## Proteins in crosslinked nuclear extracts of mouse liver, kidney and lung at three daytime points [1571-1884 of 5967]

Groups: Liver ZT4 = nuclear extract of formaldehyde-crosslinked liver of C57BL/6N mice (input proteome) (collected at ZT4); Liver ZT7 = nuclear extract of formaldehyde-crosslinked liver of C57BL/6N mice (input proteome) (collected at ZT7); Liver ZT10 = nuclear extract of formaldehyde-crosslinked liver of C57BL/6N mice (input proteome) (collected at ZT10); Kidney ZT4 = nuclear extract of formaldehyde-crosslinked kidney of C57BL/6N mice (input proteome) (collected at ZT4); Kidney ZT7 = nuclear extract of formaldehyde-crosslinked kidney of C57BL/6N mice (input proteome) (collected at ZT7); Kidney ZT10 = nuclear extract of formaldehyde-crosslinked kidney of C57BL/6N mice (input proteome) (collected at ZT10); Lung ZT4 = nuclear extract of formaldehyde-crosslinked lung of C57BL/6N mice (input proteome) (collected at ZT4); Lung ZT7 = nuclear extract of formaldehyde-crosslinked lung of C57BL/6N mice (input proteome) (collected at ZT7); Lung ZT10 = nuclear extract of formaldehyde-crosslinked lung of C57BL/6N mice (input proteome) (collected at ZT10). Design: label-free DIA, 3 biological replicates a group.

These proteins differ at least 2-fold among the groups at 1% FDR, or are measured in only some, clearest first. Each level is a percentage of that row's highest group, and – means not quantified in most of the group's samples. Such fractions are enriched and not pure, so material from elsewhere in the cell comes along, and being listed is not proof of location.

symbol	protein name	Liver ZT4	Liver ZT7	Liver ZT10	Kidney ZT4	Kidney ZT7	Kidney ZT10	Lung ZT4	Lung ZT7	Lung ZT10
Fam20b	Glycosaminoglycan xylosylkinase	12	26	19	100	52	97	37	48	32
Tars1	Threonine--tRNA ligase 1, cytoplasmic	55	53	100	10	13	35	30	34	27
Rpl35	Large ribosomal subunit protein uL29	52	100	55	24	22	48	13	15	14
Sdsl	Serine dehydratase-like	45	89	100	43	38	45	17	16	16
Cox17	Cytochrome c oxidase copper chaperone	16	11	–	100	53	57	14	28	17
Galns	N-acetylgalactosamine-6-sulfatase	31	10	13	85	100	33	–	–	–
Myo6	Unconventional myosin-VI	10	17	16	50	58	100	16	16	23
Fh	Fumarate hydratase, mitochondrial	48	27	75	78	60	100	25	30	21
Efnb1	Ephrin-B1	–	17	–	25	19	10	85	100	74
Rrp15	RRP15-like protein	100	85	42	21	46	9	19	15	26
Pdcd4	Programmed cell death protein 4	100	56	98	26	31	32	24	19	27
Galnt11	Polypeptide N-acetylgalactosaminyltransferase 11	–	22	36	43	35	100	11	8	–
Syde1	Rho GTPase-activating protein SYDE1	12	13	15	23	30	29	72	76	100
Camsap3	Calmodulin-regulated spectrin-associated protein 3	44	58	35	100	90	98	23	24	26
Blnk	B-cell linker protein	–	6	11	100	67	54	12	14	15
Mrpl18	Large ribosomal subunit protein uL18m	93	43	100	95	60	89	38	23	12
Enpp6	Glycerophosphocholine cholinephosphodiesterase ENPP6	12	10	9	100	71	42	–	–	–
Sdha	Succinate dehydrogenase [ubiquinone] flavoprotein subunit, mitochondrial	50	19	82	38	36	100	15	20	13
Cdc42ep4	Cdc42 effector protein 4	30	31	25	31	21	7	100	70	79
Plod3	Multifunctional procollagen lysine hydroxylase and glycosyltransferase LH3	29	27	26	29	23	34	93	100	77
Arhgap29	Rho GTPase-activating protein 29	30	31	33	22	23	24	79	77	100
Mrm2	rRNA methyltransferase 2, mitochondrial	49	51	44	100	66	76	–	16	–
Rbm38	RNA-binding protein 38	–	17	16	43	32	10	71	100	74
Ndufaf6	NADH dehydrogenase (ubiquinone) complex I, assembly factor 6	77	44	67	73	62	100	–	21	15
Tap2	Antigen peptide transporter 2	38	28	45	11	15	23	81	89	100
Ftl1	Ferritin light chain 1	94	55	100	51	25	22	17	20	13
Glg1	Golgi apparatus protein 1	21	21	25	100	86	66	74	73	57
Rgs10	Regulator of G-protein signaling 10	16	18	–	21	20	12	100	99	87
Slc25a16	Solute carrier family 25 member 16	48	86	69	35	48	100	10	10	10
Ppp1cc	Serine/threonine-protein phosphatase PP1-gamma catalytic subunit	32	30	19	34	36	50	64	80	100
Ndufaf4	NADH dehydrogenase [ubiquinone] 1 alpha subcomplex assembly factor 4	82	44	71	100	54	64	25	22	16
Mrps22	Small ribosomal subunit protein mS22	55	40	46	100	65	54	15	17	14
Hdhd3	Haloacid dehalogenase-like hydrolase domain-containing protein 3	86	100	79	71	49	43	18	29	13
Aqp4	Aquaporin-4	–	–	–	100	38	100	10	–	–
Mrpl4	Large ribosomal subunit protein uL4m	44	34	58	48	33	100	12	10	16
Blvra	Biliverdin reductase A	23	27	29	99	100	97	46	62	32
Pdk2	[Pyruvate dehydrogenase (acetyl-transferring)] kinase isozyme 2, mitochondrial	41	24	49	63	59	100	22	19	17
Fndc3a	Fibronectin type-III domain-containing protein 3A	100	89	87	17	25	37	28	25	37
Cyp39a1	24-hydroxycholesterol 7-alpha-hydroxylase	74	100	98	–	–	7	42	42	40
Plekhb2	Pleckstrin homology domain-containing family B member 2	–	13	–	100	82	32	19	15	20
Rpl22l1	Ribosomal protein eL22-like 1	58	100	32	31	20	10	13	11	8
Vill	Villin-like protein	26	–	–	43	51	100	5	4	5
Tpp2	Tripeptidyl-peptidase 2	51	52	100	12	13	41	63	67	54
Dock9	Dedicator of cytokinesis protein 9	10	13	17	22	26	52	76	71	100
Rgcc	Regulator of cell cycle RGCC	–	–	–	17	9	–	94	100	65
Galnt18	Polypeptide N-acetylgalactosaminyltransferase 18	–	–	–	–	–	100	8	9	7
Cbs	Cystathionine beta-synthase	34	39	100	13	24	14	–	–	–
Sfrp1	Secreted frizzled-related protein 1	–	–	–	100	53	59	13	14	8
Fxn	Frataxin, mitochondrial	17	8	20	100	71	35	19	23	12
Atp6ap1	V-type proton ATPase subunit S1	24	10	20	100	59	63	34	46	30
Ubl3	Ubiquitin-like protein 3	–	–	–	46	22	16	100	95	60
Tinagl1	Tubulointerstitial nephritis antigen-like	19	25	15	100	81	14	65	76	78
Aox3	Aldehyde oxidase 3	25	50	100	–	–	8	18	25	14
Mbp	Myelin basic protein	–	–	–	17	7	–	100	60	97
Actr1a	Alpha-centractin	17	19	19	18	33	26	67	64	100
Pgam1	Phosphoglycerate mutase 1	17	21	20	94	78	80	56	100	36
Atp5me	ATP synthase F(0) complex subunit e, mitochondrial	73	17	51	100	52	70	20	20	17
Khdrbs3	KH domain-containing, RNA-binding, signal transduction-associated protein 3	53	54	23	100	67	30	12	11	13
Kank4	KN motif and ankyrin repeat domain-containing protein 4	–	–	–	25	32	16	79	71	100
Mrpl38	Large ribosomal subunit protein mL38	78	35	63	100	65	64	16	16	14
Sult2a1	Sulfotransferase 2A1	100	68	4	–	–	–	–	–	–
Cox6a1	Cytochrome c oxidase subunit 6A1, mitochondrial	33	23	22	100	52	58	13	27	8
Ecsit	Evolutionarily conserved signaling intermediate in Toll pathway, mitochondrial	46	19	55	74	53	100	25	25	19
Hspb6	Heat shock protein beta-6	–	4	17	4	3	–	100	21	27
Heatr1	HEAT repeat-containing protein 1	56	100	66	16	32	27	15	6	28
Dock4	Dedicator of cytokinesis protein 4	22	30	29	17	20	18	77	71	100
Gstm7	Glutathione S-transferase Mu 7	40	39	100	26	18	13	21	31	18
Larp1	La-related protein 1	72	100	66	37	40	24	20	20	24
Cnnm4	Metal transporter CNNM4	11	9	12	49	37	100	28	27	34
Tbl2	Transducin beta-like protein 2	68	100	79	17	17	25	22	22	26
Sdhaf1	Succinate dehydrogenase assembly factor 1, mitochondrial	46	25	35	100	54	29	12	14	11
Gde1	Glycerophosphodiester phosphodiesterase 1	10	11	18	14	17	37	86	100	73
Rnpep	Aminopeptidase B	18	21	35	38	39	65	79	100	47
Cbl	E3 ubiquitin-protein ligase CBL	18	34	12	21	18	27	77	80	100
Mrpl50	Large ribosomal subunit protein mL50	77	36	47	100	62	38	15	14	12
Mapre2	Microtubule-associated protein RP/EB family member 2	22	23	23	100	83	82	96	98	82
Dnajb12	DnaJ homolog subfamily B member 12	100	93	90	86	71	57	21	25	22
Lifr	Leukemia inhibitory factor receptor	22	24	38	30	23	16	62	100	55
Tram1	Translocating chain-associated membrane protein 1	22	100	28	7	7	21	8	14	11
Tmem214	Transmembrane protein 214	54	100	86	21	25	28	10	9	14
Pgm3	Phosphoacetylglucosamine mutase	17	23	31	54	57	100	55	62	31
Lmtk2	Serine/threonine-protein kinase LMTK2	21	21	26	100	95	78	68	80	79
Rab11b	Ras-related protein Rab-11B	25	16	22	83	51	65	68	100	66
Colgalt1	Procollagen galactosyltransferase 1	60	46	79	24	17	52	81	100	74
Arl2	ADP-ribosylation factor-like protein 2	21	21	26	78	73	100	78	90	68
Pxn	Paxillin	24	31	19	73	89	39	100	92	100
Cyp4a12a	Cytochrome P450 4A12A	–	64	1	4	5	–	–	100	–
Mospd2	Motile sperm domain-containing protein 2	35	37	57	18	19	34	82	100	96
Acot2	Acyl-coenzyme A thioesterase 2, mitochondrial	25	16	38	78	75	100	39	69	34
Hspa1b	Heat shock 70 kDa protein 1B	23	26	14	100	64	60	48	51	49
Pa2g4	Proliferation-associated protein 2G4	69	81	100	26	27	39	28	34	27
Serpina1d	Alpha-1-antitrypsin 1-4	31	29	24	54	40	11	74	100	49
Nt5c3b	7-methylguanosine phosphate-specific 5'-nucleotidase	19	20	21	100	56	70	95	94	67
Strn3	Striatin-3	30	29	27	47	52	50	97	100	97
Clpb	Mitochondrial disaggregase	90	45	87	73	68	100	30	30	22
Grsf1	G-rich sequence factor 1	29	28	36	100	79	51	19	14	14
Erg	Transcriptional regulator ERG	27	22	13	22	29	15	80	87	100
Serpind1	Heparin cofactor 2	20	23	25	40	16	33	58	100	39
Decr1	2,4-dienoyl-CoA reductase [(3E)-enoyl-CoA-producing], mitochondrial	67	55	100	41	41	69	15	15	13
Mtx2	Metaxin-2	53	33	53	71	68	100	30	28	24
Rpl37a	Large ribosomal subunit protein eL43	36	100	72	32	23	51	12	11	14
Arsb	Arylsulfatase B	37	30	23	100	62	36	–	12	8
Ndufb10	NADH dehydrogenase [ubiquinone] 1 beta subcomplex subunit 10	57	11	47	100	65	80	27	29	13
Rab32	Ras-related protein Rab-32	59	35	100	23	5	12	29	40	47
Mrpl47	Large ribosomal subunit protein uL29m	75	54	99	100	74	87	25	23	21
Hspa2	Heat shock-related 70 kDa protein 2	19	20	20	42	23	36	100	99	88
Papss1	Bifunctional 3'-phosphoadenosine 5'-phosphosulfate synthase 1	14	28	14	49	56	100	25	24	17
Gga2	ADP-ribosylation factor-binding protein GGA2	20	23	23	72	100	92	23	32	34
Elovl5	Very long chain fatty acid elongase 5	45	59	100	–	–	6	9	9	9
Ptpn11	Tyrosine-protein phosphatase non-receptor type 11	24	24	34	27	26	38	70	100	85
Hdac6	Protein deacetylase HDAC6	20	27	32	48	53	100	10	12	19
Tmem109	Voltage-gated monoatomic cation channel TMEM109	23	19	25	29	19	41	55	100	60
Dag1	Dystroglycan 1	17	21	12	55	42	13	100	97	67
Mrpl48	Large ribosomal subunit protein mL48	62	56	86	86	57	100	21	20	20
Taf15	TAF15 RNA polymerase II, TATA box binding protein (TBP)-associated factor	74	100	30	53	38	19	11	11	12
Deptor	DEP domain-containing mTOR-interacting protein	60	89	100	35	34	59	27	22	22
Ctdsp1	Carboxy-terminal domain RNA polymerase II polypeptide A small phosphatase 1	24	19	23	28	16	37	72	100	86
Atl2	Atlastin-2	75	98	100	26	19	34	28	25	22
Slco1a1	Solute carrier organic anion transporter family member 1A1	12	100	59	5	8	17	–	–	–
Cyp4v2	Cytochrome P450 4V2	67	100	95	–	–	–	9	11	14
Dapk2	Death-associated protein kinase 2	24	18	32	25	26	30	100	91	78
Nisch	Nischarin	23	28	33	65	63	51	89	100	81
Plxdc2	Plexin domain-containing protein 2	–	–	–	31	19	16	84	100	58
Snx1	Sorting nexin-1	16	18	15	100	82	50	48	51	39
Mtif2	Translation initiation factor IF-2, mitochondrial	71	69	82	69	65	100	24	25	23
Rpl38	Large ribosomal subunit protein eL38	73	100	81	37	29	36	20	17	25
Mrpl37	Large ribosomal subunit protein mL37	73	33	100	50	57	77	19	20	20
Gykl1	glycerol kinase	–	31	–	60	67	100	–	5	–
Gstm6	Glutathione S-transferase Mu 6	63	44	100	4	5	19	6	6	4
Uqcrq	Cytochrome b-c1 complex subunit 8	44	21	34	100	50	62	18	19	13
Cyp2u1	Cytochrome P450 2U1	–	14	6	21	22	7	100	62	96
Ssr3	Translocon-associated protein subunit gamma	52	100	94	19	16	30	13	14	12
Atad2b	ATPase family, AAA domain containing 2B	74	100	53	58	65	44	23	16	29
Tmlhe	Trimethyllysine dioxygenase, mitochondrial	43	35	46	57	59	100	15	18	19
Myh9	Myosin-9	27	28	23	28	42	26	66	59	100
Phka2	Phosphorylase b kinase regulatory subunit alpha, liver isoform	58	83	100	16	17	27	10	18	17
Myo9b	Unconventional myosin-IXb	45	53	47	21	24	21	69	76	100
Trip10	Cdc42-interacting protein 4	15	26	19	56	43	37	85	100	83
Limd1	LIM domain-containing protein 1	26	32	19	58	65	22	76	73	100
Igtp	Immunity-related GTPase family M protein 3	63	48	100	9	8	15	43	60	70
Rraga	Ras-related GTP-binding protein A	10	19	30	26	32	100	46	60	43
Prkci	Protein kinase C iota type	16	22	25	25	24	56	99	100	99
Trim16	Tripartite motif-containing protein 16	–	–	–	–	–	13	91	95	100
Ascc2	Activating signal cointegrator 1 complex subunit 2	87	100	76	32	37	32	26	21	29
Tango2	Transport and Golgi organization 2 homolog	21	16	33	100	70	39	19	19	15
Mecp2	Methyl-CpG-binding protein 2	28	29	16	100	80	38	45	45	72
Tsn	Translin	19	39	42	35	48	41	86	100	59
Pon2	Serum paraoxonase/arylesterase 2	78	58	72	37	21	25	76	100	69
Pex6	Peroxisomal ATPase PEX6	92	96	100	37	54	65	11	11	19
Ggact	Gamma-glutamylaminecyclotransferase	26	19	54	100	64	46	16	29	9
Gprin3	G protein-regulated inducer of neurite outgrowth 3	85	100	69	15	18	–	32	32	36
Timm8a1	Mitochondrial import inner membrane translocase subunit Tim8 A	100	49	53	72	49	30	13	18	11
Aplp2	Amyloid beta precursor like protein 2	23	16	18	55	38	27	94	100	84
Ndufb8	NADH dehydrogenase [ubiquinone] 1 beta subcomplex subunit 8, mitochondrial	26	14	19	100	33	45	18	16	12
Mrpl15	Large ribosomal subunit protein uL15m	66	47	86	70	53	100	18	19	19
Gmfg	Glia maturation factor gamma	27	–	27	16	16	9	100	24	43
Slit3	Slit homolog 3 protein	–	–	–	16	8	–	89	83	100
Cdc42	Cell division control protein 42 homolog	24	18	19	34	22	28	87	100	72
Nudt4	Diphosphoinositol polyphosphate phosphohydrolase 2	20	20	29	100	75	65	22	27	17
Mgll	Monoglyceride lipase	68	100	95	39	24	47	45	50	51
Fes	Tyrosine-protein kinase Fes/Fps	27	25	20	27	28	18	87	75	100
Got2	Aspartate aminotransferase, mitochondrial	53	16	100	27	26	44	18	20	13
Psap	Prosaposin	12	9	11	100	88	29	17	18	8
Rap1a	Ras-related protein Rap-1A	10	–	16	–	7	–	32	57	100
Ndufb2	NADH dehydrogenase [ubiquinone] 1 beta subcomplex subunit 2, mitochondrial	39	8	26	100	59	63	16	13	9
Cybc1	Cytochrome b-245 chaperone 1	26	40	29	18	17	26	76	100	81
Ocln	Occludin	23	23	29	18	16	–	89	80	100
Ndufv2	NADH dehydrogenase [ubiquinone] flavoprotein 2, mitochondrial	58	9	49	100	69	58	28	31	19
Camk1	Calcium/calmodulin-dependent protein kinase type 1	23	21	27	51	49	39	86	100	82
Gmpr2	GMP reductase 2	22	26	30	42	36	100	31	38	29
Itpr3	Inositol 1,4,5-trisphosphate-gated calcium channel ITPR3	28	10	–	23	14	19	67	73	100
Alas1	5-aminolevulinate synthase, non-specific, mitochondrial	36	54	100	23	27	45	12	11	12
Tfb2m	Dimethyladenosine transferase 2, mitochondrial	32	38	63	40	50	100	17	12	17
Fau	Ubiquitin-like FUBI-ribosomal protein eS30 fusion protein	98	100	60	46	37	17	14	16	19
Aak1	AP2-associated protein kinase 1	21	32	28	66	73	100	70	80	85
Phldb1	Pleckstrin homology-like domain family B member 1	9	14	20	23	31	26	69	63	100
Cr1l	Complement component receptor 1-like protein	24	27	30	48	43	20	91	100	85
Sirpa	Tyrosine-protein phosphatase non-receptor type substrate 1	–	11	–	49	45	25	85	100	64
Arhgef18	Rho guanine nucleotide exchange factor 18	21	36	27	51	53	51	89	81	100
Lgals3bp	Galectin-3-binding protein	39	31	24	31	18	15	54	100	82
Mapre1	Microtubule-associated protein RP/EB family member 1	20	18	23	59	46	54	95	100	64
Ldb3	LIM domain-binding protein 3	–	–	6	9	9	–	100	10	27
Uqcrc1	Cytochrome b-c1 complex subunit 1, mitochondrial	71	16	78	75	74	100	35	44	28
Errfi1	ERBB receptor feedback inhibitor 1	48	76	100	34	52	23	11	11	29
Asap2	Arf-GAP with SH3 domain, ANK repeat and PH domain-containing protein 2	23	31	36	18	29	38	90	85	100
Crocc	Rootletin	12	10	31	51	100	58	12	8	24
Ppp1r10	Serine/threonine-protein phosphatase 1 regulatory subunit 10	100	79	65	42	61	36	26	22	35
Sdc3	Syndecan-3	12	36	16	23	22	14	100	79	81
Wrnip1	ATPase WRNIP1	86	100	77	13	17	38	23	20	26
Kif21a	Kinesin-like protein KIF21A	66	71	76	80	94	100	23	23	20
Guk1	Guanylate kinase	15	13	19	100	58	33	56	66	30
Cdh6	Cadherin-6	–	–	–	100	19	67	10	9	10
Celf2	CUGBP Elav-like family member 2	36	35	19	12	11	29	88	99	100
Pdzd11	PDZ domain-containing protein 11	17	23	13	100	67	36	16	15	13
Lyrm7	Complex III assembly factor LYRM7	23	12	36	100	48	51	17	15	9
Itprid2	Protein ITPRID2	100	65	70	72	78	74	24	23	22
Rdh16f2	Cis-retinol/3alpha hydroxysterol short-chain dehydrogenase-like protein	40	24	65	24	6	100	–	–	–
Mtif3	Translation initiation factor IF-3, mitochondrial	61	42	47	100	72	41	19	14	17
Tacc1	Transforming acidic coiled-coil-containing protein 1	28	28	20	35	34	23	81	100	96
Rps17	Small ribosomal subunit protein eS17	70	100	88	54	51	39	26	23	27
Itga5	Integrin alpha-5	73	100	49	28	17	14	84	93	60
Igfbp4	Insulin-like growth factor-binding protein 4	66	66	53	100	70	57	17	12	16
Cyb5a	Cytochrome b5	100	54	72	60	46	24	17	22	12
Jak1	Tyrosine-protein kinase JAK1	26	40	45	13	17	24	73	70	100
Uba7	Ubiquitin-like modifier-activating enzyme 7	47	43	82	14	14	32	100	94	82
Rpl24	Large ribosomal subunit protein eL24	54	100	75	21	27	31	14	15	21
Arhgef1	Rho guanine nucleotide exchange factor 1	34	38	35	25	27	32	100	93	93
Mrpl46	Large ribosomal subunit protein mL46	79	38	65	100	66	67	22	22	18
Galk1	Galactokinase	83	80	100	52	64	63	32	36	27
Snd1	Staphylococcal nuclease domain-containing protein 1	70	100	88	14	17	19	18	18	21
Dhcr24	Delta(24)-sterol reductase	41	30	100	6	9	21	5	6	6
Rcn3	Reticulocalbin-3	9	13	8	37	19	29	49	100	49
Stim2	Stromal interaction molecule 2	45	62	53	19	20	27	73	63	100
Lrpprc	Leucine-rich PPR motif-containing protein, mitochondrial	70	37	100	46	62	85	16	16	16
Eps8	Epidermal growth factor receptor kinase substrate 8	–	27	9	100	81	69	43	49	47
Dtymk	Thymidylate kinase	48	39	58	92	79	100	35	46	24
Klhdc7a	Kelch domain-containing protein 7A	22	21	20	71	67	100	–	–	7
Muc1	Mucin-1	–	–	–	38	18	16	83	100	65
Cox5b	Cytochrome c oxidase subunit 5B, mitochondrial	84	10	68	96	100	78	27	21	14
Cox4i1	Cytochrome c oxidase subunit 4 isoform 1, mitochondrial	65	21	84	98	98	100	27	25	24
Snu13	NHP2-like protein 1	100	86	53	47	55	17	34	36	36
Acsl6	Long-chain-fatty-acid--CoA ligase 6	70	56	100	9	16	47	21	7	15
Spp2	Secreted phosphoprotein 24	–	–	–	100	57	58	–	8	–
Hbb-y	Hemoglobin subunit epsilon-Y2	12	15	–	60	42	30	91	100	49
Tbc1d13	TBC1 domain family member 13	–	–	19	88	100	87	35	31	22
Txndc15	Thioredoxin domain-containing protein 15	100	54	47	29	19	21	20	17	15
Acaca	Acetyl-CoA carboxylase 1	58	60	100	13	10	20	22	22	24
Ppp1r16b	Protein phosphatase 1 regulatory inhibitor subunit 16B	–	–	–	19	20	24	98	85	100
Mfap5	Microfibrillar-associated protein 5	–	–	–	51	37	10	83	100	100
Apoa4	Apolipoprotein A-IV	12	12	11	100	63	28	70	72	38
Mcee	Methylmalonyl-CoA epimerase, mitochondrial	41	17	55	100	83	58	17	23	11
Stxbp6	Syntaxin-binding protein 6	21	30	32	44	32	46	85	100	75
Tnik	Traf2 and NCK-interacting protein kinase	–	13	28	–	–	98	59	80	100
Rab3il1	Guanine nucleotide exchange factor for Rab-3A	9	30	30	74	100	89	–	27	30
Rassf2	Ras association domain-containing protein 2	–	–	–	12	10	–	100	86	64
Cubn	Cubilin	8	–	–	52	40	100	22	11	4
Hax1	HCLS1-associated protein X-1	98	43	49	100	61	47	14	18	16
Mlycd	Malonyl-CoA decarboxylase, mitochondrial	54	46	100	30	48	62	14	12	11
Atp5po	ATP synthase peripheral stalk subunit OSCP, mitochondrial	58	22	52	100	72	61	26	24	18
Gab1	GRB2-associated-binding protein 1	14	13	14	16	20	14	72	100	55
Fetub	Fetuin-B	23	18	23	34	24	13	93	100	51
Mrpl49	Large ribosomal subunit protein mL49	83	36	56	100	73	57	16	20	11
Gipc1	PDZ domain-containing protein GIPC1	26	28	30	90	81	89	96	100	93
Abca3	Phospholipid-transporting ATPase ABCA3	–	8	23	23	23	51	73	100	88
Mrpl58	Large ribosomal subunit protein mL62	49	31	34	100	66	39	14	13	13
Glyat	Glycine N-acyltransferase	48	34	64	100	92	97	–	–	–
Map4	Microtubule-associated protein 4	24	25	21	33	25	24	87	100	89
Stxbp4	Syntaxin-binding protein 4	–	–	–	92	100	86	19	26	20
Tbc1d10a	TBC1 domain family member 10A	31	29	33	100	97	96	71	66	76
Mthfsl	5-formyltetrahydrofolate cyclo-ligase	67	36	93	84	100	80	34	27	14
Dstn	Destrin	20	22	30	40	33	24	85	100	57
Thsd7a	Thrombospondin type-1 domain-containing protein 7A	–	–	–	100	76	30	11	12	–
Mup2	Major urinary protein 2	34	100	45	16	17	11	–	–	–
C5	Complement C5	12	28	28	14	16	25	100	96	68
Gnas	Guanine nucleotide-binding protein G(s) subunit alpha isoforms short	20	22	32	30	26	50	92	93	100
Pebp1	Phosphatidylethanolamine-binding protein 1	35	10	55	100	71	48	55	93	33
Rnase1	Ribonuclease pancreatic	–	27	100	8	23	7	–	–	–
Lpl	Lipoprotein lipase	19	25	26	100	82	83	69	58	75
Rai14	Ankycorbin	41	37	28	31	41	25	76	74	100
Ccdc51	Mitochondrial potassium channel	88	34	97	100	47	88	28	35	20
Atp5mc2	ATP synthase F(0) complex subunit C2, mitochondrial	30	16	35	29	21	100	18	17	11
Jph2	Junctophilin-2	–	–	–	19	8	–	100	73	83
Ero1a	ERO1-like protein alpha	30	16	39	48	27	42	74	100	61
Coq7	NADPH-dependent 3-demethoxyubiquinone 3-hydroxylase, mitochondrial	34	37	37	100	69	44	15	12	12
Scrn2	Secernin-2	47	18	72	44	39	100	24	50	16
Nav1	Neuron navigator 1	–	–	–	13	8	–	67	70	100
Tspan9	Tetraspanin-9	–	29	26	28	22	19	88	100	78
Atad3a	ATPase family AAA domain-containing protein 3A	90	53	100	35	38	69	19	22	23
Rtkn2	Rhotekin-2	42	22	49	40	32	100	16	16	18
Filip1l	Filamin A-interacting protein 1-like	–	–	–	17	31	9	71	72	100
Rasa4	Ras GTPase-activating protein 4	–	–	–	–	13	30	86	90	100
Gfer	FAD-linked sulfhydryl oxidase ALR	88	37	54	100	54	39	21	22	12
Gbp9	Guanylate-binding protein 9	15	17	36	15	18	22	100	82	81
Taok2	Serine/threonine-protein kinase TAO2	13	11	–	26	28	19	74	54	100
Ablim1	Actin-binding LIM protein 1	32	34	23	48	58	29	88	77	100
Ntn1	Netrin-1	–	–	–	22	21	17	65	52	100
Ddt	D-dopachrome decarboxylase	100	45	54	30	41	22	13	23	10
Ptgs1	Prostaglandin G/H synthase 1	21	32	28	23	17	34	80	100	83
Lpp	Lipoma-preferred partner homolog	26	24	30	63	75	40	73	80	100
Mif4gd	MIF4G domain-containing protein	84	100	72	39	33	19	32	26	32
Apoc3	Apolipoprotein C-III	8	17	26	100	51	44	16	14	14
Akap7	A-kinase anchor protein 7 isoform gamma	–	–	32	20	10	–	100	91	87
Dad1	Dolichyl-diphosphooligosaccharide--protein glycosyltransferase subunit DAD1	36	100	33	13	13	25	17	28	24
Svs5	Seminal vesicle secretory protein 5	–	–	–	6	100	–	10	–	–
Acsm5	Acyl-coenzyme A synthetase ACSM5, mitochondrial	79	46	100	31	43	51	–	–	16
Luc7l	Putative RNA-binding protein Luc7-like 1	74	100	33	41	39	19	16	15	17
Tubb5	Tubulin beta-5 chain	21	22	22	34	40	29	100	81	68
Rpl12	Large ribosomal subunit protein uL11	79	100	61	39	32	29	24	24	25
Tanc1	Protein TANC1	25	25	20	51	53	66	91	80	100
Srp19	Isoform of Q9D7A6, Signal recognition particle 19 kDa protein	97	83	100	34	37	20	35	30	29
Capn5	Calpain-5	–	–	–	–	11	23	83	100	88
Gatb	Glutamyl-tRNA(Gln) amidotransferase subunit B, mitochondrial	34	35	38	63	58	100	17	16	16
Gstm2	Glutathione S-transferase Mu 2	20	18	28	32	26	17	50	100	37
Aarsd1	Alanyl-tRNA editing protein Aarsd1	71	82	86	100	95	74	31	32	23
Mcur1	Mitochondrial calcium uniporter regulator 1	12	8	20	32	36	100	25	26	27
Exoc3l4	Exocyst complex component 3-like protein 4	–	–	–	17	17	18	60	81	100
Pelo	Protein pelota homolog	72	100	87	47	55	68	29	35	24
Rps6ka1	Ribosomal protein S6 kinase alpha-1	25	33	26	38	47	71	99	100	96
She	SH2 domain-containing adapter protein E	13	30	16	31	30	22	56	98	100
Mvb12b	Multivesicular body subunit 12B	–	–	–	30	21	26	100	85	84
Phb1	Prohibitin 1	100	15	77	43	33	47	29	36	24
Rpl11	Large ribosomal subunit protein uL5	74	100	64	32	26	33	22	22	19
Mtss1	Protein MTSS 1	74	59	100	20	28	23	28	30	33
Chn2	Isoform of Q80XD1, Chimaerin	78	100	90	32	36	34	–	16	10
Timm29	Mitochondrial import inner membrane translocase subunit Tim29	64	23	59	74	49	100	31	34	19
Hint1	Adenosine 5'-monophosphoramidase HINT1	34	39	30	100	61	34	16	17	8
Mpv17	Mitochondrial inner membrane protein Mpv17	38	20	39	25	44	100	25	17	14
Sec61a1	Protein transport protein Sec61 subunit alpha isoform 1	28	100	47	6	9	19	9	14	14
Wdr44	WD repeat-containing protein 44	17	20	26	26	16	42	100	98	95
Swap70	Switch-associated protein 70	21	24	20	42	38	29	100	89	86
Evl	Ena/VASP-like protein	31	30	32	24	24	21	82	100	97
Hadha	Trifunctional enzyme subunit alpha, mitochondrial	76	39	100	18	17	49	22	23	21
Nfib	Nuclear factor 1 B-type	100	74	79	30	27	29	86	82	95
Cox6b1	Cytochrome c oxidase subunit 6B1	65	20	37	100	79	64	20	22	12